# Metabolite levels in Saccharomyces cerevisiae carrying histone H3 copper-site mutations or a GSH1 deletion

Budding yeast strains expressing wild-type histone H3, or H3 with point mutations at the H3–H3 interface residues A110 or H113, were grown in synthetic complete medium. Their polar metabolites were extracted in cold methanol and measured by HILIC mass spectrometry. Histone H3 can reduce cupric to cuprous copper, and the H113N change impairs this activity; cuprous ions can damage iron-sulfur clusters. A strain lacking GSH1, which encodes gamma-glutamylcysteine synthetase, the first enzyme of glutathione synthesis, serves as a comparison.

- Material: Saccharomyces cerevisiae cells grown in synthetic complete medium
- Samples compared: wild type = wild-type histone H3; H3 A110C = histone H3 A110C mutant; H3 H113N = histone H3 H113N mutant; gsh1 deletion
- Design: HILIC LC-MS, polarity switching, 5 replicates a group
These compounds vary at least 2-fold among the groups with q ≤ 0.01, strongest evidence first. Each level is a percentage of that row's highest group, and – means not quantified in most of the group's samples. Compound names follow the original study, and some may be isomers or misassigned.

Glutathione disulfide: wild type = 58, H3 A110C = 69, H3 H113N = 100, gsh1 deletion = <1; Glutathione: wild type = 82, H3 A110C = 87, H3 H113N = 100, gsh1 deletion = <1; Succinic acid: wild type = 99, H3 A110C = 100, H3 H113N = 83, gsh1 deletion = 9; Tyrosine: wild type = 14, H3 A110C = 15, H3 H113N = 29, gsh1 deletion = 100; S-Adenosylmethionine: wild type = 9, H3 A110C = 11, H3 H113N = 16, gsh1 deletion = 100; Kynurenine: wild type = 14, H3 A110C = 15, H3 H113N = 100, gsh1 deletion = 13; Cystathionine: wild type = 40, H3 A110C = 43, H3 H113N = 19, gsh1 deletion = 100; Citric acid or Isocitric acid: wild type = 24, H3 A110C = 24, H3 H113N = 20, gsh1 deletion = 100; NADP+: wild type = 18, H3 A110C = 23, H3 H113N = 14, gsh1 deletion = 100; Quinolinic acid: wild type = 38, H3 A110C = 47, H3 H113N = 100, gsh1 deletion = 18; Phenylalanine: wild type = 33, H3 A110C = 40, H3 H113N = 47, gsh1 deletion = 100; Argininosuccinic acid: wild type = 76, H3 A110C = 100, H3 H113N = 37, gsh1 deletion = 20; Glycerophosphocholine: wild type = 12, H3 A110C = 15, H3 H113N = 34, gsh1 deletion = 100; Phosphocholine: wild type = 17, H3 A110C = 22, H3 H113N = 18, gsh1 deletion = 100; AMP: wild type = 89, H3 A110C = 79, H3 H113N = 24, gsh1 deletion = 100; Tryptophan: wild type = 22, H3 A110C = 27, H3 H113N = 21, gsh1 deletion = 100; CDP: wild type = 32, H3 A110C = 34, H3 H113N = 21, gsh1 deletion = 100; Ornithine: wild type = 36, H3 A110C = 37, H3 H113N = 100, gsh1 deletion = 39; Fructose 1,6-bisphosphate: wild type = 10, H3 A110C = 17, H3 H113N = 12, gsh1 deletion = 100; CAR 2:0: wild type = 21, H3 A110C = 30, H3 H113N = 100, gsh1 deletion = 50; Alanine: wild type = 38, H3 A110C = 38, H3 H113N = 65, gsh1 deletion = 100; Citrulline: wild type = 40, H3 A110C = 44, H3 H113N = 100, gsh1 deletion = 29.
S-Adenosylhomocysteine: wild type = 100, H3 A110C = 100, H3 H113N = 33, gsh1 deletion = 56; GMP: wild type = 76, H3 A110C = 53, H3 H113N = 24, gsh1 deletion = 100; Inosine: wild type = 34, H3 A110C = 42, H3 H113N = 100, gsh1 deletion = 57; NADH: wild type = 100, H3 A110C = 79, H3 H113N = 22, gsh1 deletion = 35; Choline: wild type = 27, H3 A110C = 32, H3 H113N = 30, gsh1 deletion = 100; Sorbitol: wild type = 45, H3 A110C = 49, H3 H113N = 100, gsh1 deletion = 54; 2-Hydroxyglutaric acid: wild type = 34, H3 A110C = 33, H3 H113N = 100, gsh1 deletion = 61; Erythrose 4-phosphate: wild type = 41, H3 A110C = 42, H3 H113N = 20, gsh1 deletion = 100; cis-Aconitic acid: wild type = 38, H3 A110C = 31, H3 H113N = 37, gsh1 deletion = 100; Fructose 1-phosphate: wild type = 46, H3 A110C = 47, H3 H113N = 24, gsh1 deletion = 100; UDP: wild type = 75, H3 A110C = 83, H3 H113N = 38, gsh1 deletion = 100; Oleic acid: wild type = 30, H3 A110C = 30, H3 H113N = 100, gsh1 deletion = 22; GDP: wild type = 47, H3 A110C = 58, H3 H113N = 29, gsh1 deletion = 100; PE: wild type = 96, H3 A110C = 100, H3 H113N = 51, gsh1 deletion = 45; Phosphoenolpyruvic acid: wild type = 41, H3 A110C = 41, H3 H113N = 100, gsh1 deletion = 20; Pyruvic acid: wild type = 93, H3 A110C = 100, H3 H113N = 58, gsh1 deletion = 50; Riboflavin: wild type = 30, H3 A110C = 30, H3 H113N = 76, gsh1 deletion = 100; CoA: wild type = 100, H3 A110C = 71, H3 H113N = 36, gsh1 deletion = 28; gamma-Butyrobetaine: wild type = 28, H3 A110C = 33, H3 H113N = 100, gsh1 deletion = 73; Valine: wild type = 38, H3 A110C = 43, H3 H113N = 57, gsh1 deletion = 100; 6-Phosphogluconic acid: wild type = 29, H3 A110C = 43, H3 H113N = 27, gsh1 deletion = 100; UMP: wild type = 100, H3 A110C = 73, H3 H113N = 40, gsh1 deletion = 37.
Cytidine: wild type = 35, H3 A110C = 37, H3 H113N = 100, gsh1 deletion = 51; Carbamoylaspartic acid: wild type = 57, H3 A110C = 71, H3 H113N = 100, gsh1 deletion = 37; Glucose: wild type = 28, H3 A110C = 49, H3 H113N = 26, gsh1 deletion = 100; Phosphoethanolamine: wild type = 100, H3 A110C = 100, H3 H113N = 64, gsh1 deletion = 34; dTTP: wild type = 42, H3 A110C = 59, H3 H113N = 85, gsh1 deletion = 100; dCTP: wild type = 38, H3 A110C = 45, H3 H113N = 94, gsh1 deletion = 100; CTP: wild type = 38, H3 A110C = 51, H3 H113N = 44, gsh1 deletion = 100; Guanosine: wild type = 45, H3 A110C = 55, H3 H113N = 100, gsh1 deletion = 45.

Glutathione and its disulfide are essentially not detected in the GSH1 deletion, as expected when the first step of their synthesis is missing. The same strain shows its highest levels of cystathionine and S-adenosylmethionine, which lie upstream on the sulfur route toward cysteine and glutathione. The H113N mutant shows its highest levels of kynurenine and quinolinic acid, both intermediates of de novo NAD+ synthesis, along with ornithine and citrulline.